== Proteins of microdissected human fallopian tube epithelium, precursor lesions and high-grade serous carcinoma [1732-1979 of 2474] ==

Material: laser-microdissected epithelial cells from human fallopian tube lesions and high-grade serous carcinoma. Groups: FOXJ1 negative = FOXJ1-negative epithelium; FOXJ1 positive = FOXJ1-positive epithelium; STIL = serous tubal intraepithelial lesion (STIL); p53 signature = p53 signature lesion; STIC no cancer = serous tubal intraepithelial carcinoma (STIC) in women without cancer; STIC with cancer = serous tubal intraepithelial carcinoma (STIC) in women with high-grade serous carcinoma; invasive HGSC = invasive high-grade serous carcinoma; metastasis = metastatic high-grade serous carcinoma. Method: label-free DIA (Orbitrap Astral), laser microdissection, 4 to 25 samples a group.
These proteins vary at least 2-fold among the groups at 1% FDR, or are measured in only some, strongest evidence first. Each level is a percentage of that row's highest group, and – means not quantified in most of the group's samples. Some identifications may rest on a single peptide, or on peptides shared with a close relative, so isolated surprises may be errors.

gene,protein,FOXJ1 negative,FOXJ1 positive,STIL,p53 signature,STIC no cancer,STIC with cancer,invasive HGSC,metastasis
CYCS,Cytochrome c,45,49,82,88,100,58,64,52
APP,Amyloid-beta precursor protein,40,39,52,60,63,68,64,100
KIF27,Kinesin-like protein KIF27,55,89,–,75,45,54,79,100
HID1,Protein HID1,100,79,42,58,95,64,88,34
SURF4,Surfeit locus protein 4,76,45,66,64,49,86,70,100
GTF3C4,General transcription factor 3C polypeptide 4,54,50,62,60,64,74,79,100
CDK6,Cyclin-dependent kinase 6,54,–,54,36,19,35,61,100
TMEM30B,Cell cycle control protein 50B,100,74,75,96,48,42,32,35
SH3GLB1,Endophilin-B1,76,59,75,93,100,61,40,51
DNAH1,Dynein axonemal heavy chain 1,53,100,–,53,41,64,68,32
FASN,Fatty acid synthase,55,42,41,50,65,100,84,95
SSH3,Protein phosphatase Slingshot homolog 3,100,60,87,92,77,70,52,48
ZMIZ2,Zinc finger MIZ domain-containing protein 2,52,100,–,–,67,39,46,61
SLC1A4,Neutral amino acid transporter A,79,100,–,–,–,57,42,78
CCDC61,Centrosomal protein CCDC61,–,100,37,–,–,–,–,–
CDH1,Cadherin-1,79,88,79,100,93,65,64,40
MPC2,Mitochondrial pyruvate carrier 2,47,100,48,49,75,35,41,46
SRPK2,SRSF protein kinase 2,57,70,49,62,83,100,87,97
IST1,IST1 homolog,83,65,100,100,49,73,61,42
PTPRG,Receptor-type tyrosine-protein phosphatase gamma,70,37,83,91,78,67,100,62
OSBPL3,Oxysterol-binding protein-related protein 3,83,98,94,97,100,83,38,84
RAB11FIP1,Rab11 family-interacting protein 1,63,100,53,66,54,41,60,44
PANK2,"Pantothenate kinase 2, mitochondrial",66,100,48,66,48,65,52,78
BOLA2,BolA-like protein 2,44,44,36,38,65,85,85,100
MKI67,Proliferation marker protein Ki-67,30,–,30,25,62,43,55,100
IL18,Interleukin-18,45,65,35,43,38,51,42,100
TRMT61A,tRNA (adenine(58)-N(1))-methyltransferase catalytic subunit TRMT61A,43,51,47,48,69,68,100,81
BAIAP2L1,BAR/IMD domain-containing adapter protein 2-like 1,61,100,46,62,52,80,73,65
DPP4,Dipeptidyl peptidase 4,83,37,48,100,45,54,17,24
AMDHD2,N-acetylglucosamine-6-phosphate deacetylase,59,100,54,58,40,66,42,56
SHFL,Shiftless antiviral inhibitor of ribosomal frameshifting protein,100,71,96,59,88,48,48,33
EPB41,Protein 4.1,58,48,65,66,93,100,95,75
TTC39A,Tetratricopeptide repeat protein 39A,51,100,–,–,–,64,42,–
SUMO3/SUMO2/SUMO4,Small ubiquitin-related modifier 3,67,49,90,79,100,78,83,58
TMEM143,Transmembrane protein 143,59,100,60,64,51,46,72,72
STXBP4,Syntaxin-binding protein 4,66,100,36,65,36,69,45,54
TCEAL4,Transcription elongation factor A protein-like 4,78,44,100,62,54,58,62,58
SH3PXD2B,SH3 and PX domain-containing protein 2B,91,46,76,94,92,74,56,100
TSPAN14,Tetraspanin-14,87,66,97,100,62,44,50,48
TRIM22,E3 ubiquitin-protein ligase TRIM22,100,76,45,51,54,51,37,36
NR2C2AP,Nuclear receptor 2C2-associated protein,62,38,75,100,90,60,93,55
NEU1,Sialidase-1,59,96,43,44,95,90,67,100
RASA1,Ras GTPase-activating protein 1,72,71,64,100,63,49,43,60
ERCC1,DNA excision repair protein ERCC-1,63,100,62,70,48,59,64,63
CDY1,Testis-specific chromodomain protein Y 1,45,100,38,39,–,52,–,50
KLK6,Kallikrein-6,–,–,–,25,76,100,90,47
MPRIP,Myosin phosphatase Rho-interacting protein,87,100,54,68,62,52,58,49
MAN1B1,"Endoplasmic reticulum mannosyl-oligosaccharide 1,2-alpha-mannosidase",69,100,71,49,52,68,59,66
BRK1,Protein BRICK1,82,83,63,100,67,61,50,40
ITPA,Inosine triphosphate pyrophosphatase,47,30,53,57,71,63,100,59
FBXO21,F-box only protein 21,100,52,66,54,48,36,51,39
NEDD4L,E3 ubiquitin-protein ligase NEDD4-like,76,100,49,92,60,54,46,56
PDP1,"[Pyruvate dehydrogenase [acetyl-transferring]]-phosphatase 1, mitochondrial",51,47,93,100,77,65,73,50
UCK2,Uridine-cytidine kinase 2,48,–,65,35,63,85,83,100
VARS1,Valine--tRNA ligase,58,48,62,69,59,100,71,86
CDH2,Cadherin-2,69,52,100,92,69,49,48,18
IGF2BP2,Insulin-like growth factor 2 mRNA-binding protein 2,53,75,29,44,46,84,100,83
CHMP6,Charged multivesicular body protein 6,100,84,51,96,41,61,47,64
FCGBP,IgGFc-binding protein,69,39,89,97,80,100,52,24
LSM14A,Protein LSM14 homolog A,59,48,73,66,86,80,100,89
APOOL,MICOS complex subunit MIC27,61,62,96,100,54,38,46,46
FN3K,Fructosamine-3-kinase,97,100,61,75,86,53,74,40
PIP4K2A,Phosphatidylinositol 5-phosphate 4-kinase type-2 alpha,76,51,62,100,61,54,48,45
RALA,Ras-related protein Ral-A,60,53,62,88,100,62,61,45
EPS8L1,Epidermal growth factor receptor kinase substrate 8-like protein 1,94,64,83,98,100,77,78,44
SLC4A2,Anion exchange protein 2,80,92,100,64,94,63,55,32
PLCG1,"1-phosphatidylinositol 4,5-bisphosphate phosphodiesterase gamma-1",58,39,57,68,69,74,75,100
GLRX3,Glutaredoxin-3,41,50,44,44,52,65,55,100
SLC25A35,Solute carrier family 25 member 35,97,100,40,67,59,41,34,23
NPRL3,GATOR1 complex protein NPRL3,73,100,79,64,44,40,47,45
LRP1,Prolow-density lipoprotein receptor-related protein 1,43,32,31,49,33,44,89,100
FAT2,Protocadherin Fat 2,71,–,–,–,23,78,58,100
CCSAP,"Centriole, cilia and spindle-associated protein",–,100,–,–,–,–,–,30
DTX3L,E3 ubiquitin-protein ligase DTX3L,46,35,57,42,68,100,59,57
RPL39/RPL39P5,Large ribosomal subunit protein eL39,80,49,86,62,63,100,76,95
ACACA,Acetyl-CoA carboxylase 1,58,65,47,42,66,77,72,100
VKORC1L1,Vitamin K epoxide reductase complex subunit 1-like protein 1,61,44,85,73,74,80,91,100
NPEPPS,Puromycin-sensitive aminopeptidase,80,100,49,65,73,62,82,85
NEIL2,Endonuclease 8-like 2,86,68,100,75,68,39,62,38
RPS6KA3,Ribosomal protein S6 kinase alpha-3,83,64,82,100,45,57,50,50
NDUFAF1,"Complex I intermediate-associated protein 30, mitochondrial",72,100,58,52,95,65,45,45
CLCC1,Chloride channel CLIC-like protein 1,71,47,100,98,81,58,53,61
AAMDC,Mth938 domain-containing protein,100,57,77,94,97,43,69,37
SFSWAP,"Splicing factor, suppressor of white-apricot homolog",50,64,63,63,100,68,87,94
PNPLA4,Patatin-like phospholipase domain-containing protein 4,83,100,69,78,91,50,56,56
SLC35B2,Adenosine 3'-phospho 5'-phosphosulfate transporter 1,64,72,37,37,50,94,50,100
TMX1,Thioredoxin-related transmembrane protein 1,77,57,98,100,69,54,49,59
RRP7A,Ribosomal RNA-processing protein 7 homolog A,65,45,74,56,78,81,100,92
LCP1,Plastin-2,96,44,68,92,63,58,100,77
DPY19L3,Protein C-mannosyl-transferase DPY19L3,84,57,100,79,33,51,64,50
TMED7,Transmembrane emp24 domain-containing protein 7,89,100,66,84,42,64,50,56
CLN6,Ceroid-lipofuscinosis neuronal protein 6,73,44,100,87,68,89,64,80
KLHDC9,Kelch domain-containing protein 9,49,100,–,–,46,–,–,45
CDH3,Cadherin-3,42,31,44,35,58,100,79,59
NMES1,Normal mucosa of esophagus-specific gene 1 protein,58,100,22,–,45,62,83,50
ATPAF2,ATP synthase mitochondrial F1 complex assembly factor 2,78,100,71,63,71,55,68,45
WWC3,Protein WWC3,66,100,–,–,43,56,–,43
IDH2,"Isocitrate dehydrogenase [NADP], mitochondrial",58,100,44,41,87,89,78,66
HEMK2,Methyltransferase HEMK2,63,100,46,59,61,69,57,76
ZNF579,Zinc finger protein 579,82,46,100,81,67,55,58,72
FNBP1,Formin-binding protein 1,93,68,84,100,75,62,61,44
APBB1,Amyloid beta precursor protein binding family B member 1,68,100,54,–,48,53,63,66
ETFB,Electron transfer flavoprotein subunit beta,68,69,100,96,69,65,59,39
STAT6,Signal transducer and activator of transcription 6,91,49,82,100,67,68,75,69
STX4,Syntaxin-4,85,58,100,91,78,77,71,50
IDH3G,"Isocitrate dehydrogenase [NAD] subunit gamma, mitochondrial",62,100,48,72,47,47,55,49
NRBP1,Nuclear receptor-binding protein,73,49,66,94,80,100,76,95
PTPRF,Receptor-type tyrosine-protein phosphatase F,43,50,57,66,100,75,47,26
COL9A2,Collagen alpha-2(IX) chain,81,100,60,76,–,29,53,35
LAMA3,Laminin subunit alpha-3,100,56,27,55,38,32,36,43
PAPSS1,Bifunctional 3'-phosphoadenosine 5'-phosphosulfate synthase 1,63,100,49,56,59,64,81,73
MMUT,"Methylmalonyl-CoA mutase, mitochondrial",67,65,93,100,63,55,57,37
PRKAA2,5'-AMP-activated protein kinase catalytic subunit alpha-2,67,100,42,71,42,49,53,60
TRMT2A,tRNA (uracil-5-)-methyltransferase homolog A,67,100,57,50,54,78,77,69
CPPED1,Serine/threonine-protein phosphatase CPPED1,68,44,73,100,67,67,63,65
NME3,Nucleoside diphosphate kinase 3,68,69,87,100,44,82,47,42
SARS2,"Serine--tRNA ligase, mitochondrial",43,38,53,61,53,55,100,73
MLYCD,"Malonyl-CoA decarboxylase, mitochondrial",76,100,76,83,54,58,61,45
BCS1L,Mitochondrial chaperone BCS1,53,51,91,100,71,74,89,46
CFAP36,Cilia- and flagella-associated protein 36,58,100,–,45,40,51,45,38
IL16,Pro-interleukin-16,100,35,55,57,57,50,93,58
GNPDA1,Glucosamine-6-phosphate deaminase 1,71,47,100,81,86,94,92,79
PHKB,Phosphorylase b kinase regulatory subunit beta,83,100,72,68,64,58,49,56
RAP2B,Ras-related protein Rap-2b,70,49,80,100,75,90,66,58
MBOAT1,Membrane-bound glycerophospholipid O-acyltransferase 1,61,37,62,100,63,83,55,54
SRPK1,SRSF protein kinase 1,46,42,44,64,63,96,96,100
MACROH2A2,Core histone macro-H2A.2,90,54,92,79,46,69,100,70
KCNRG,Potassium channel regulatory protein,44,100,–,–,–,–,–,–
ABI1,Abl interactor 1,60,57,70,100,73,51,46,39
CFAP276,Cilia- and flagella-associated protein 276,46,100,–,–,–,–,–,–
TBC1D22B,TBC1 domain family member 22B,63,100,47,67,58,72,58,78
PRADC1,Protease-associated domain-containing protein 1,47,100,–,–,–,41,–,47
TATDN3,Deoxyribonuclease TATDN3,88,100,74,89,46,82,67,52
DSN1,Kinetochore-associated protein DSN1 homolog,72,48,91,72,69,75,97,100
RCN3,Reticulocalbin-3,25,–,25,–,43,42,48,100
LGALS1,Galectin-1,46,26,49,52,50,46,39,100
DECR1,"2,4-dienoyl-CoA reductase [(3E)-enoyl-CoA-producing], mitochondrial",70,89,83,98,100,61,74,43
NAA16,"N-alpha-acetyltransferase 16, NatA auxiliary subunit",81,100,77,63,68,61,45,46
DHODH,"Dihydroorotate dehydrogenase (quinone), mitochondrial",59,63,100,69,36,67,67,30
LRRFIP2,Leucine-rich repeat flightless-interacting protein 2,72,100,62,70,56,55,51,45
CLIC5,Chloride intracellular channel protein 5,33,29,35,38,43,60,79,100
DCN,Decorin,100,46,86,75,26,25,86,43
DBT,"Lipoamide acyltransferase component of branched-chain alpha-keto acid dehydrogenase complex, mitochondrial",64,67,95,100,82,81,65,47
KDM1B,Lysine-specific histone demethylase 2,54,100,45,53,74,63,71,82
RAB6B,Ras-related protein Rab-6B,77,100,50,66,87,64,61,41
HADHB,"Trifunctional enzyme subunit beta, mitochondrial",61,67,91,86,75,75,100,48
HCLS1,Hematopoietic lineage cell-specific protein,100,38,60,74,56,41,80,35
LRRC57,Leucine-rich repeat-containing protein 57,81,100,65,75,79,65,55,48
PPIE,Peptidyl-prolyl cis-trans isomerase E,55,63,46,52,55,84,90,100
HSPG2,Basement membrane-specific heparan sulfate proteoglycan core protein,86,39,55,89,42,39,90,100
GLIPR2,Golgi-associated plant pathogenesis-related protein 1,100,59,53,98,59,41,38,30
MTR,Methionine synthase,79,52,100,89,50,49,48,52
CTNNA2,Catenin alpha-2,72,58,85,100,57,48,61,46
SCARB2,Lysosome membrane protein 2,100,87,88,99,67,66,63,36
CCDC91,Coiled-coil domain-containing protein 91,64,100,50,71,62,43,77,70
TOR1A,Torsin-1A,86,54,76,75,45,84,64,100
TGM2,Protein-glutamine gamma-glutamyltransferase 2,100,51,39,52,25,48,56,89
PEPD,Xaa-Pro dipeptidase,50,43,70,61,64,52,86,100
OCIAD2,OCIA domain-containing protein 2,42,44,74,78,100,87,99,71
CNPY3,Protein canopy homolog 3,53,48,63,44,51,86,98,100
HEXIM1,Protein HEXIM1,54,44,47,50,63,72,73,100
STAT3,Signal transducer and activator of transcription 3,100,86,47,70,71,77,84,71
ZBTB7B,Zinc finger and BTB domain-containing protein 7B,52,35,73,72,69,100,73,100
ABHD16A,Phosphatidylserine lipase ABHD16A,43,45,59,57,54,100,65,39
CYFIP1,Cytoplasmic FMR1-interacting protein 1,72,64,73,100,77,63,54,46
AIFM1,"Apoptosis-inducing factor 1, mitochondrial",63,53,100,69,76,64,57,38
GATA6,Transcription factor GATA-6,100,64,93,99,90,37,72,–
FBLIM1,Filamin-binding LIM protein 1,39,–,36,57,94,76,69,100
TMX3,Protein disulfide-isomerase TMX3,91,99,88,100,67,49,58,74
SNX9,Sorting nexin-9,90,73,77,100,65,62,53,48
C11orf98,Uncharacterized protein C11orf98,62,45,59,48,77,82,75,100
WDR47,WD repeat-containing protein 47,66,100,47,–,48,–,–,–
FAM161B,Protein FAM161B,48,100,–,–,–,–,–,–
ABCA8,ABC-type organic anion transporter ABCA8,79,100,69,74,77,66,44,56
ERAP1,Endoplasmic reticulum aminopeptidase 1,88,80,77,100,49,46,38,37
MIEN1,Migration and invasion enhancer 1,85,100,46,57,85,67,80,89
GSDMD,Gasdermin-D,65,73,42,47,84,96,92,100
PLEKHA7,Pleckstrin homology domain-containing family A member 7,82,100,75,84,55,44,43,45
HLA-C,"HLA class I histocompatibility antigen, C alpha chain",36,27,42,27,49,100,94,43
TKFC,Triokinase/FMN cyclase,77,100,64,84,43,73,77,63
ZHX2,Zinc fingers and homeoboxes protein 2,68,37,67,69,73,79,100,72
MMAB,Corrinoid adenosyltransferase MMAB,69,100,72,63,47,49,54,39
CHRAC1,Chromatin accessibility complex protein 1,54,51,64,43,58,78,100,80
PSMD5,26S proteasome non-ATPase regulatory subunit 5,86,48,94,99,73,74,100,47
C9orf78,Splicing factor C9orf78,66,64,73,35,56,79,85,100
OMA1,"Metalloendopeptidase OMA1, mitochondrial",66,91,97,100,57,45,54,38
GUCY1A2,Guanylate cyclase soluble subunit alpha-2,100,–,63,–,36,–,32,–
LENG9,Leukocyte receptor cluster member 9,92,60,74,100,65,44,41,54
CYB5R3,NADH-cytochrome b5 reductase 3,97,100,74,68,76,50,56,42
PPP1R11,E3 ubiquitin-protein ligase PPP1R11,54,46,51,50,80,88,86,100
SLC25A20,Mitochondrial carnitine/acylcarnitine carrier protein,66,54,100,83,42,67,68,33
NYAP1,Neuronal tyrosine-phosphorylated phosphoinositide-3-kinase adapter 1,58,48,86,91,100,81,87,70
SLC27A1,Long-chain fatty acid transport protein 1,94,85,100,95,73,57,63,46
AKAP8L,A-kinase anchor protein 8-like,50,78,58,44,84,77,100,64
ETV6,Transcription factor ETV6,46,35,48,36,53,74,73,100
EPHB4,Ephrin type-B receptor 4,44,–,67,86,72,87,60,100
ACOT13,Acyl-coenzyme A thioesterase 13,54,80,58,70,100,82,72,29
TMEM123,Porimin,46,51,49,51,40,68,100,88
CHMP2A,Charged multivesicular body protein 2a,86,100,83,82,62,67,56,49
SUCLG1,"Succinate--CoA ligase [ADP/GDP-forming] subunit alpha, mitochondrial",73,75,100,91,59,58,77,39
DPM1,Dolichol-phosphate mannosyltransferase subunit 1,82,66,100,51,52,52,59,49
GNL1,Guanine nucleotide-binding protein-like 1,57,50,58,69,61,100,60,68
MZT1,Mitotic-spindle organizing protein 1,100,100,57,91,–,58,44,78
TMA7,Translation machinery-associated protein 7,57,50,100,63,–,79,72,60
IBA57,"Iron-sulfur cluster assembly factor IBA57, mitochondrial",67,48,91,94,61,77,100,53
COQ7,"NADPH-dependent 3-demethoxyubiquinone 3-hydroxylase, mitochondrial",46,50,100,77,69,55,57,40
NOSTRIN,Nostrin,100,–,40,–,75,–,–,36
PIGU,GPI-anchor transamidase component PIGU,45,62,53,55,62,68,100,86
ITGB4,Integrin beta-4,100,65,52,61,49,45,54,63
ST14,Suppressor of tumorigenicity 14 protein,79,41,78,100,56,64,44,37
COL12A1,Collagen alpha-1(XII) chain,48,30,44,61,60,32,72,100
WAS,Actin nucleation-promoting factor WAS,100,–,82,94,36,62,56,67
METAP1,Methionine aminopeptidase 1,91,77,89,100,67,86,60,43
ASRGL1,Isoaspartyl peptidase/L-asparaginase,81,55,64,100,76,36,39,23
OSBPL1A,Oxysterol-binding protein-related protein 1,63,100,68,67,60,48,74,44
C9orf72,Guanine nucleotide exchange factor C9orf72,81,100,61,78,57,49,56,50
RTN4IP1,"NAD(P)H oxidoreductase RTN4IP1, mitochondrial",57,84,69,100,79,69,70,42
CD47,Leukocyte surface antigen CD47,57,43,59,86,91,72,100,44
NCBP3,Nuclear cap-binding protein subunit 3,75,100,58,50,75,85,76,78
FBRSL1,Fibrosin-1-like protein,61,32,70,68,37,55,68,100
CCNL1,Cyclin-L1,53,47,51,40,66,77,89,100
TMPO,"Lamina-associated polypeptide 2, isoform alpha",74,49,91,88,69,64,78,100
NPTN,Neuroplastin,74,85,77,100,92,43,47,44
FHIP2B,FHF complex subunit HOOK-interacting protein 2B,84,100,49,79,71,67,68,60
CYBRD1,Plasma membrane ascorbate-dependent reductase CYBRD1,47,32,47,37,63,69,77,100
PARP16,Protein mono-ADP-ribosyltransferase PARP16,72,100,79,70,36,69,52,64
UAP1L1,UDP-N-acetylhexosamine pyrophosphorylase-like protein 1,31,–,33,47,100,44,29,61
CD74,HLA class II histocompatibility antigen gamma chain,68,30,76,68,61,100,82,45
GAMT,Guanidinoacetate N-methyltransferase,88,61,83,100,55,–,39,34
YARS2,"Tyrosine--tRNA ligase, mitochondrial",53,49,64,73,66,100,73,90
DCLK1,Serine/threonine-protein kinase DCLK1,58,42,30,100,88,62,30,44
LIPT2,"Octanoyl-[acyl-carrier-protein]:protein N-octanoyltransferase LIPT2, mitochondrial",61,100,53,71,50,49,44,60
NFIA,Nuclear factor 1 A-type,61,46,100,91,71,56,52,38
PCYT1A,Choline-phosphate cytidylyltransferase A,69,100,71,49,70,68,95,92
DLG2,Disks large homolog 2,38,100,–,–,–,–,–,–
PHKG2,"Phosphorylase b kinase gamma catalytic chain, liver/testis isoform",79,100,65,67,57,60,53,45
MYLK,"Myosin light chain kinase, smooth muscle",79,80,57,74,68,55,100,30
IRF2BPL,Probable E3 ubiquitin-protein ligase IRF2BPL,56,55,71,50,66,70,100,74
MTHFD1L,"Monofunctional C1-tetrahydrofolate synthase, mitochondrial",52,45,73,68,76,72,83,100
BCCIP,BRCA2 and CDKN1A-interacting protein,42,42,41,39,55,43,70,100
MFSD8,Major facilitator superfamily domain-containing protein 8,68,100,54,62,55,59,61,44
STIM2,Stromal interaction molecule 2,100,86,62,65,38,–,47,64
GCA,Grancalcin,68,60,100,91,74,66,82,43
WIPF1,WAS/WASL-interacting protein family member 1,100,42,77,78,56,61,63,44
PRKAR1B,cAMP-dependent protein kinase type I-beta regulatory subunit,42,–,84,100,98,61,45,52
CFAP95,Cilia- and flagella-associated protein 95,41,100,–,–,–,–,–,–
CCDC9B,Coiled-coil domain-containing protein 9B,–,–,30,58,93,48,36,100
SYNGR2,Synaptogyrin-2,100,57,64,46,74,87,69,72